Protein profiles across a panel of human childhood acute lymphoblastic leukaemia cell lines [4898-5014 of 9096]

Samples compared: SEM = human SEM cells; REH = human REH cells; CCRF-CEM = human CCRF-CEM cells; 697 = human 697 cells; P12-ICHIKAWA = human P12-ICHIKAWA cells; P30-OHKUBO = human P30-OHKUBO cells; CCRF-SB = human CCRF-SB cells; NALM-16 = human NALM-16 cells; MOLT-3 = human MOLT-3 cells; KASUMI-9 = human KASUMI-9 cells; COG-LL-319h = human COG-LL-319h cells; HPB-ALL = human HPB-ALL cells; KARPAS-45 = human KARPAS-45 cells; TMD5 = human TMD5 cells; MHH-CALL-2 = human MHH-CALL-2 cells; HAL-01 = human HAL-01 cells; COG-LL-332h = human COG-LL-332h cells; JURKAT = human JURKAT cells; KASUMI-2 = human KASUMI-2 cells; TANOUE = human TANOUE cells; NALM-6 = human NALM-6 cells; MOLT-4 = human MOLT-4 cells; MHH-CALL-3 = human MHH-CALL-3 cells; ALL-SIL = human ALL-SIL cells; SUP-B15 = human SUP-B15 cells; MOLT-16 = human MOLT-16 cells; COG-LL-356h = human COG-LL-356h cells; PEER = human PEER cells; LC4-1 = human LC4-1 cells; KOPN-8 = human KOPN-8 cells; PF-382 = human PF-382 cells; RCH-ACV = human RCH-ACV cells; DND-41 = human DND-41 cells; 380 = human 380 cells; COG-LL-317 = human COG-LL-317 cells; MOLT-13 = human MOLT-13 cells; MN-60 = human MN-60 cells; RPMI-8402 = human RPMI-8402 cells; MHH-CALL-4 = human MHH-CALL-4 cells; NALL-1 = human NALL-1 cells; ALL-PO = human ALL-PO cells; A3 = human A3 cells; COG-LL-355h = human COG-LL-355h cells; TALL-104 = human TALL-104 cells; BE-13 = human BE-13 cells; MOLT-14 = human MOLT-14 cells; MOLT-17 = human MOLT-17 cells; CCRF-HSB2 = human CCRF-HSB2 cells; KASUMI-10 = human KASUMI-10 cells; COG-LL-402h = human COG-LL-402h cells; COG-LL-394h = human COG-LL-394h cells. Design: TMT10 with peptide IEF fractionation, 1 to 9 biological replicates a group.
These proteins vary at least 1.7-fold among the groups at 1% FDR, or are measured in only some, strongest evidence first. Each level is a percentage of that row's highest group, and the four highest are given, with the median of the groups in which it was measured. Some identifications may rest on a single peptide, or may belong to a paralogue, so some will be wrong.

  ZNF614, Zinc finger protein 614 [Q8N883]; HPB-ALL (100), ALL-SIL (100), COG-LL-402h (95), CCRF-CEM (94), median of 51 (71)
  TMTC3, Protein O-mannosyl-transferase TMTC3 [Q6ZXV5]; ALL-PO (100), TANOUE (96), 697 (91), JURKAT (82), median of 51 (62)
  WDR46, WD repeat-containing protein 46 [O15213]; ALL-PO (100), MN-60 (96), REH (86), TANOUE (82), median of 51 (65)
  SENP7, Sentrin-specific protease 7 [Q9BQF6]; TALL-104 (100), COG-LL-355h (84), CCRF-HSB2 (79), PEER (76), median of 51 (55)
  THOC3, THO complex subunit 3 [Q96J01]; TANOUE (100), KOPN-8 (94), NALM-16 (93), LC4-1 (92), median of 51 (70)
  CCDC117, Coiled-coil domain-containing protein 117 [Q8IWD4]; REH (100), DND-41 (95), MHH-CALL-2 (91), HAL-01 (91), median of 51 (71)
  LONP2, Lon protease homolog 2, peroxisomal [Q86WA8]; COG-LL-332h (100), LC4-1 (96), A3 (94), MOLT-17 (93), median of 51 (65)
  RAB14, Ras-related protein Rab-14 [P61106]; COG-LL-355h (100), MHH-CALL-3 (98), TALL-104 (92), KOPN-8 (85), median of 51 (73)
  TEX10, Testis-expressed protein 10 [Q9NXF1]; MN-60 (100), 697 (97), LC4-1 (91), RPMI-8402 (91), median of 51 (80)
  KIF14, Kinesin-like protein KIF14 [Q15058]; HPB-ALL (100), TANOUE (90), MOLT-17 (89), SUP-B15 (82), median of 51 (60)
  CA9, Carbonic anhydrase 9 [Q16790]; P12-ICHIKAWA (100), TANOUE (57), PEER (16), LC4-1 (9), median of 15 (6)
  CDC16, Cell division cycle protein 16 homolog [Q13042]; TANOUE (100), MN-60 (100), P12-ICHIKAWA (94), MOLT-4 (84), median of 51 (66)
  ST13, Hsc70-interacting protein [P50502]; MOLT-14 (100), MOLT-13 (94), KARPAS-45 (92), MN-60 (88), median of 51 (73)
  CUL9, Cullin-9 [Q8IWT3]; COG-LL-355h (100), P12-ICHIKAWA (91), MOLT-13 (80), MHH-CALL-4 (80), median of 51 (62)
  CDC34, Ubiquitin-conjugating enzyme E2 R1 [P49427]; ALL-SIL (100), ALL-PO (86), JURKAT (85), CCRF-HSB2 (83), median of 51 (69)
  KRR1, KRR1 small subunit processome component homolog [Q13601]; ALL-PO (100), MN-60 (85), NALM-6 (82), HPB-ALL (81), median of 51 (66)
  CCDC25, Coiled-coil domain-containing protein 25 [Q86WR0]; ALL-SIL (100), MOLT-4 (92), P12-ICHIKAWA (86), TANOUE (83), median of 51 (66)
  TAPBPL, Tapasin-related protein [Q9BX59]; TALL-104 (100), CCRF-CEM (77), KASUMI-10 (58), MOLT-13 (55), median of 51 (37)
  MAD1L1, Mitotic spindle assembly checkpoint protein MAD1 [Q9Y6D9]; MHH-CALL-2 (100), TMD5 (96), 380 (96), MHH-CALL-4 (96), median of 51 (82)
  FBXO41, F-box only protein 41 [Q8TF61]; COG-LL-356h (100), MOLT-16 (99), KOPN-8 (96), CCRF-SB (93), median of 51 (72)
  TRDC, T cell receptor delta constant [ENSP00000451468.1]; MOLT-13 (100), BE-13 (96), MOLT-14 (60), PEER (54), median of 26 (8)
  ANKRD46, ankyrin repeat domain 46 [ENSP00000351881.3]; ALL-PO (100), P12-ICHIKAWA (94), TANOUE (86), PF-382 (83), median of 51 (53)
  CELF1, CUGBP Elav-like family member 1 [ENSP00000436864.1]; HPB-ALL (100), MN-60 (82), COG-LL-319h (71), TANOUE (68), median of 47 (53)
  FHIP2B, FHF complex subunit HOOK-interacting protein 2B [Q86V87]; MOLT-3 (100), A3 (100), ALL-SIL (95), TALL-104 (94), median of 51 (62)
  SNX6, sorting nexin 6 [ENSP00000498872.1]; NALM-16 (100), MN-60 (88), COG-LL-355h (84), KASUMI-2 (79), median of 51 (63)
  NOLC1, Nucleolar and coiled-body phosphoprotein 1 [Q14978]; MOLT-4 (100), HPB-ALL (99), PEER (98), MHH-CALL-2 (97), median of 51 (64)
  CENPU, Centromere protein U [Q71F23]; HPB-ALL (100), RPMI-8402 (78), MHH-CALL-3 (77), KARPAS-45 (72), median of 51 (60)
  EFCAB7, EF-hand calcium-binding domain-containing protein 7 [A8K855]; ALL-PO (100), A3 (86), MOLT-14 (80), JURKAT (72), median of 51 (40)
  ZNF367, Zinc finger protein 367 [Q7RTV3]; MHH-CALL-3 (100), COG-LL-319h (61), COG-LL-402h (60), P30-OHKUBO (58), median of 51 (37)
  TIMM8B, translocase of inner mitochondrial membrane 8 homolog B [ENSP00000438455.1]; 697 (100), ALL-PO (90), A3 (81), KARPAS-45 (81), median of 51 (53)
  SDK1, sidekick cell adhesion molecule 1 [ENSP00000374182.3]; 697 (100), REH (88), P30-OHKUBO (69), COG-LL-355h (62), median of 26 (14)
  POLR1B, DNA-directed RNA polymerase I subunit RPA2 [Q9H9Y6]; ALL-PO (100), 697 (99), MN-60 (91), NALM-6 (86), median of 51 (69)
  NUDT10, Diphosphoinositol polyphosphate phosphohydrolase 3-alpha [Q8NFP7]; BE-13 (100), PEER (84), MOLT-14 (72), PF-382 (66), median of 43 (11)
  AK6, Adenylate kinase isoenzyme 6 [Q9Y3D8]; HPB-ALL (100), TANOUE (80), BE-13 (72), 697 (71), median of 51 (47)
  NKIRAS2, NF-kappa-B inhibitor-interacting Ras-like protein 2 [Q9NYR9]; TALL-104 (100), BE-13 (57), MOLT-3 (56), PF-382 (55), median of 51 (42)
  PIK3C3, Phosphatidylinositol 3-kinase catalytic subunit type 3 [Q8NEB9]; COG-LL-355h (100), REH (95), CCRF-SB (81), MN-60 (71), median of 51 (56)
  MLF2, Myeloid leukemia factor 2 [Q15773]; RPMI-8402 (100), MOLT-3 (88), KARPAS-45 (83), DND-41 (83), median of 51 (54)
  CPD, Carboxypeptidase D [O75976]; MOLT-4 (100), BE-13 (89), P30-OHKUBO (85), MOLT-17 (85), median of 51 (60)
  VPS39, Vam6/Vps39-like protein [Q96JC1]; TALL-104 (100), MN-60 (75), ALL-PO (74), COG-LL-394h (73), median of 51 (52)
  HDLBP, Vigilin [Q00341]; CCRF-SB (100), 697 (95), COG-LL-356h (93), KASUMI-10 (75), median of 51 (60)
  NOL6, Nucleolar protein 6 [Q9H6R4]; ALL-PO (100), MN-60 (97), TANOUE (94), COG-LL-356h (89), median of 51 (70)
  SCN3A, Sodium channel protein type 3 subunit alpha [Q9NY46]; MOLT-14 (100), MOLT-17 (77), MOLT-4 (60), PF-382 (59), median of 21 (29)
  SH3GL2, Endophilin-A1 [Q99962]; A3 (100), JURKAT (54), MOLT-14 (25), TALL-104 (16), median of 24 (9)
  CCDC77, Coiled-coil domain-containing protein 77 [Q9BR77]; SUP-B15 (100), KOPN-8 (95), MOLT-3 (94), 697 (91), median of 51 (71)
  TMEM276, Transmembrane protein 276 [P0DTL5]; COG-LL-394h (100), COG-LL-355h (44), MHH-CALL-4 (43), MHH-CALL-2 (42), median of 49 (16)
  DDX31, DEAD-box helicase 31 [ENSP00000387730.4]; TANOUE (100), ALL-PO (91), MN-60 (87), JURKAT (84), median of 51 (60)
  MPHOSPH9, M-phase phosphoprotein 9 [Q99550]; KARPAS-45 (100), MOLT-16 (86), MOLT-3 (86), CCRF-CEM (85), median of 51 (72)
  CIC, capicua transcriptional repressor [ENSP00000459719.1]; TALL-104 (100), P12-ICHIKAWA (79), CCRF-SB (73), COG-LL-402h (70), median of 51 (53)
  MICALL2, MICAL-like protein 2 [Q8IY33]; COG-LL-394h (100), KARPAS-45 (86), PEER (76), A3 (65), median of 49 (34)
  CHD1, chromodomain helicase DNA binding protein 1 [ENSP00000284049.3]; JURKAT (100), REH (96), MOLT-3 (95), COG-LL-317 (91), median of 51 (66)
  FAHD2B, Oxaloacetate tautomerase FAHD2B, mitochondrial [Q6P2I3]; MN-60 (100), KARPAS-45 (50), COG-LL-394h (47), DND-41 (45), median of 31 (21)
  PTAFR, Platelet-activating factor receptor [P25105]; COG-LL-356h (100), CCRF-SB (83), LC4-1 (17), MOLT-3 (15), median of 22 (11)
  CKMT2, Creatine kinase S-type, mitochondrial [P17540]; P30-OHKUBO (100), LC4-1 (50), COG-LL-355h (17), MHH-CALL-4 (13), median of 27 (8)
  DLAT, Dihydrolipoyllysine-residue acetyltransferase component of pyruvate dehydrogenase complex, mitochondrial [P10515]; ALL-PO (100), TANOUE (91), MN-60 (84), TMD5 (78), median of 51 (69)
  TRIM41, E3 ubiquitin-protein ligase TRIM41 [Q8WV44]; COG-LL-317 (100), JURKAT (93), MOLT-3 (90), MOLT-13 (89), median of 51 (70)
  SS18L2, SS18-like protein 2 [Q9UHA2]; RPMI-8402 (100), KASUMI-9 (94), TMD5 (84), PF-382 (82), median of 51 (55)
  DGAT1, Diacylglycerol O-acyltransferase 1 [O75907]; SUP-B15 (100), COG-LL-355h (84), COG-LL-394h (83), TMD5 (79), median of 51 (58)
  XPR1, Solute carrier family 53 member 1 [Q9UBH6]; CCRF-SB (100), TANOUE (99), 697 (96), KASUMI-2 (93), median of 51 (63)
  SPN, Leukosialin [P16150]; COG-LL-394h (100), KASUMI-10 (100), SEM (98), TMD5 (94), median of 51 (66)
  ZNF829, Zinc finger protein 829 [Q3KNS6]; KOPN-8 (100), MOLT-14 (99), MOLT-13 (99), 697 (98), median of 48 (48)
  TMED4, Transmembrane emp24 domain-containing protein 4 [Q7Z7H5]; ALL-PO (100), HPB-ALL (93), TANOUE (92), TALL-104 (89), median of 51 (61)
  C22orf39, chromosome 22 open reading frame 39 [ENSP00000333064.5]; MOLT-14 (100), KASUMI-10 (89), COG-LL-402h (83), COG-LL-317 (81), median of 51 (43)
  GALK2, galactokinase 2 [ENSP00000379766.2]; ALL-PO (100), TALL-104 (93), COG-LL-317 (87), ALL-SIL (86), median of 51 (60)
  GPC2, Glypican-2 [Q8N158]; 697 (100), HPB-ALL (82), KASUMI-2 (68), PEER (57), median of 47 (29)
  FAM114A2, Protein FAM114A2 [Q9NRY5]; TALL-104 (100), HPB-ALL (90), MN-60 (90), COG-LL-394h (88), median of 51 (68)
  S1PR2, Sphingosine 1-phosphate receptor 2 [O95136]; MN-60 (100), CCRF-SB (87), COG-LL-356h (30), MHH-CALL-4 (23), median of 32 (8)
  GEN1, Flap endonuclease GEN homolog 1 [Q17RS7]; RCH-ACV (100), MHH-CALL-3 (90), KOPN-8 (89), 697 (86), median of 51 (65)
  BCAT2, Branched-chain-amino-acid aminotransferase, mitochondrial [O15382]; NALL-1 (100), ALL-PO (86), COG-LL-355h (83), KARPAS-45 (74), median of 51 (54)
  CEP250, Centrosome-associated protein CEP250 [Q9BV73]; TALL-104 (100), P12-ICHIKAWA (98), CCRF-CEM (96), KOPN-8 (92), median of 51 (75)
  NCSTN, Nicastrin [Q92542]; TALL-104 (100), COG-LL-402h (92), COG-LL-355h (82), COG-LL-319h (71), median of 51 (47)
  TRIM4, E3 ubiquitin-protein ligase TRIM4 [Q9C037]; TALL-104 (100), KASUMI-10 (84), BE-13 (78), ALL-SIL (74), median of 51 (59)
  RRP1B, Ribosomal RNA processing protein 1 homolog B [Q14684]; MHH-CALL-2 (100), TANOUE (96), REH (95), NALM-16 (87), median of 51 (69)
  GLCE, glucuronic acid epimerase [ENSP00000454092.1]; TANOUE (100), COG-LL-355h (95), REH (82), SEM (81), median of 51 (54)
  HSD17B7, 3-keto-steroid reductase/17-beta-hydroxysteroid dehydrogenase 7 [P56937]; P30-OHKUBO (100), TANOUE (97), MN-60 (93), COG-LL-356h (90), median of 51 (64)
  HID1, Protein HID1 [Q8IV36]; CCRF-HSB2 (100), A3 (87), MOLT-14 (86), KARPAS-45 (64), median of 50 (36)
  IER5, Immediate early response gene 5 protein [Q5VY09]; CCRF-HSB2 (100), CCRF-SB (75), MOLT-17 (72), KASUMI-2 (62), median of 49 (36)
  CMTR1, Cap-specific mRNA (nucleoside-2'-O-)-methyltransferase 1 [Q8N1G2]; CCRF-SB (100), COG-LL-356h (92), ALL-SIL (91), BE-13 (90), median of 51 (69)
  MTMR2, Phosphatidylinositol-3,5-bisphosphate 3-phosphatase MTMR2 [Q13614]; COG-LL-402h (100), SEM (97), HPB-ALL (96), KOPN-8 (96), median of 51 (75)
  HIRA, Protein HIRA [P54198]; MOLT-14 (100), KARPAS-45 (93), PF-382 (92), JURKAT (92), median of 51 (70)
  PDX1, Pancreas/duodenum homeobox protein 1 [P52945]; CCRF-SB (100), RPMI-8402 (10), HPB-ALL (5), COG-LL-319h (5), median of 7 (5)
  ARHGAP23, Rho GTPase-activating protein 23 [Q9P227]; KARPAS-45 (100), HPB-ALL (99), PEER (99), REH (87), median of 51 (59)
  MRPL28, Large ribosomal subunit protein bL28m [Q13084]; MN-60 (100), COG-LL-356h (89), TANOUE (85), MHH-CALL-3 (85), median of 51 (66)
  HLA-DRB1, HLA class II histocompatibility antigen, DRB1 beta chain [P01911]; COG-LL-394h (100), NALM-6 (77), CCRF-SB (52), 380 (49), median of 51 (15)
  CREBZF, CREB/ATF bZIP transcription factor [Q9NS37]; COG-LL-394h (100), NALL-1 (85), P30-OHKUBO (84), MOLT-4 (78), median of 51 (61)
  DCHS1, Protocadherin-16 [Q96JQ0]; COG-LL-402h (100), COG-LL-332h (63), COG-LL-355h (53), PF-382 (35), median of 24 (16)
  HOXB3, homeobox B3 [ENSP00000449977.1]; JURKAT (100), REH (73), PEER (46), A3 (44), median of 31 (8)
  AAR2, Protein AAR2 homolog [Q9Y312]; MOLT-4 (100), A3 (95), PF-382 (93), JURKAT (90), median of 51 (64)
  PPFIBP1, Liprin-beta-1 [Q86W92]; KASUMI-10 (100), SUP-B15 (94), TMD5 (89), SEM (83), median of 41 (20)
  NSRP1, Nuclear speckle splicing regulatory protein 1 [Q9H0G5]; TANOUE (100), MN-60 (92), SEM (89), ALL-PO (88), median of 51 (69)
  GRPEL1, GrpE protein homolog 1, mitochondrial [Q9HAV7]; ALL-PO (100), MN-60 (97), JURKAT (95), A3 (94), median of 51 (65)
  TAGLN3, Transgelin-3 [Q9UI15]; TALL-104 (100), MOLT-16 (88), NALL-1 (84), P12-ICHIKAWA (65), median of 51 (48)
  DDRGK1, DDRGK domain-containing protein 1 [Q96HY6]; DND-41 (100), CCRF-CEM (90), CCRF-SB (90), ALL-SIL (90), median of 51 (72)
  ARAF, Serine/threonine-protein kinase A-Raf [P10398]; KASUMI-10 (100), NALM-16 (74), TANOUE (72), NALL-1 (69), median of 51 (55)
  RALGAPB, Ral GTPase-activating protein subunit beta [Q86X10]; TALL-104 (100), COG-LL-402h (72), KASUMI-10 (60), CCRF-SB (53), median of 51 (37)
  TAOK1, Serine/threonine-protein kinase TAO1 [Q7L7X3]; JURKAT (100), SEM (98), KASUMI-10 (98), CCRF-CEM (93), median of 51 (74)
  MAST1, Microtubule-associated serine/threonine-protein kinase 1 [Q9Y2H9]; NALM-16 (100), CCRF-HSB2 (78), BE-13 (73), MOLT-14 (72), median of 45 (26)
  TVP23C, trans-golgi network vesicle protein 23 homolog C [ENSP00000409988.2]; KASUMI-10 (100), COG-LL-332h (59), TALL-104 (57), CCRF-HSB2 (57), median of 50 (42)
  NDUFAF1, Complex I intermediate-associated protein 30, mitochondrial [Q9Y375]; JURKAT (100), MN-60 (99), A3 (93), 697 (86), median of 51 (65)
  TTLL12, Tubulin--tyrosine ligase-like protein 12 [Q14166]; ALL-PO (100), TANOUE (84), 697 (81), MN-60 (77), median of 51 (64)
  EEF1E1, Eukaryotic translation elongation factor 1 epsilon-1 [O43324]; TANOUE (100), ALL-PO (100), MN-60 (94), A3 (90), median of 51 (68)
  ILRUN, Protein ILRUN [Q9H6K1]; CCRF-SB (100), COG-LL-356h (93), ALL-SIL (81), TALL-104 (80), median of 51 (61)
  GAMT, Guanidinoacetate N-methyltransferase [Q14353]; ALL-PO (100), KASUMI-10 (99), REH (93), RCH-ACV (93), median of 51 (73)
  EDEM3, ER degradation enhancing alpha-mannosidase like protein 3 [ENSP00000356482.3]; TANOUE (100), KARPAS-45 (100), 697 (98), KASUMI-2 (93), median of 51 (69)
  LTO1, Protein LTO1 homolog [Q8WV07]; ALL-PO (100), TANOUE (98), A3 (86), JURKAT (73), median of 51 (51)
  NDUFS4, NADH dehydrogenase [ubiquinone] iron-sulfur protein 4, mitochondrial [O43181]; CCRF-HSB2 (100), MHH-CALL-4 (98), MOLT-13 (89), COG-LL-355h (87), median of 51 (68)
  CEP44, Centrosomal protein of 44 kDa [Q9C0F1]; DND-41 (100), KARPAS-45 (95), COG-LL-317 (92), CCRF-CEM (92), median of 51 (75)
  MMACHC, metabolism of cobalamin associated C [ENSP00000478859.1]; KARPAS-45 (100), A3 (86), TANOUE (77), RPMI-8402 (75), median of 51 (49)
  TMEM237, Transmembrane protein 237 [Q96Q45]; COG-LL-317 (100), A3 (99), PEER (89), MOLT-16 (86), median of 51 (58)
  AGTPBP1, Cytosolic carboxypeptidase 1 [Q9UPW5]; LC4-1 (100), ALL-SIL (96), P30-OHKUBO (94), NALL-1 (94), median of 51 (78)
  MDH1, Malate dehydrogenase, cytoplasmic [P40925]; COG-LL-394h (100), MN-60 (80), COG-LL-356h (72), CCRF-HSB2 (70), median of 51 (58)
  TAF4, Transcription initiation factor TFIID subunit 4 [O00268]; RPMI-8402 (100), DND-41 (99), P12-ICHIKAWA (92), HPB-ALL (88), median of 51 (75)
  PINX1, PIN2/TERF1-interacting telomerase inhibitor 1 [Q96BK5]; RCH-ACV (100), NALM-6 (93), TANOUE (87), KASUMI-2 (87), median of 51 (58)
  EIF2S2, Eukaryotic translation initiation factor 2 subunit 2 [P20042]; TANOUE (100), MOLT-4 (86), MN-60 (83), PEER (77), median of 51 (65)
  RNF145, RING finger protein 145 [Q96MT1]; COG-LL-332h (100), CCRF-HSB2 (88), JURKAT (85), PF-382 (73), median of 51 (51)
  ZNF134, Zinc finger protein 134 [P52741]; P12-ICHIKAWA (100), KASUMI-9 (67), COG-LL-319h (67), HPB-ALL (63), median of 51 (53)
  RSBN1L, Lysine-specific demethylase RSBN1L [Q6PCB5]; SEM (100), KASUMI-2 (97), TANOUE (94), HPB-ALL (92), median of 51 (73)
  FBP2, Fructose-1,6-bisphosphatase isozyme 2 [O00757]; COG-LL-402h (100), KASUMI-2 (28), LC4-1 (26), P30-OHKUBO (21), median of 21 (10)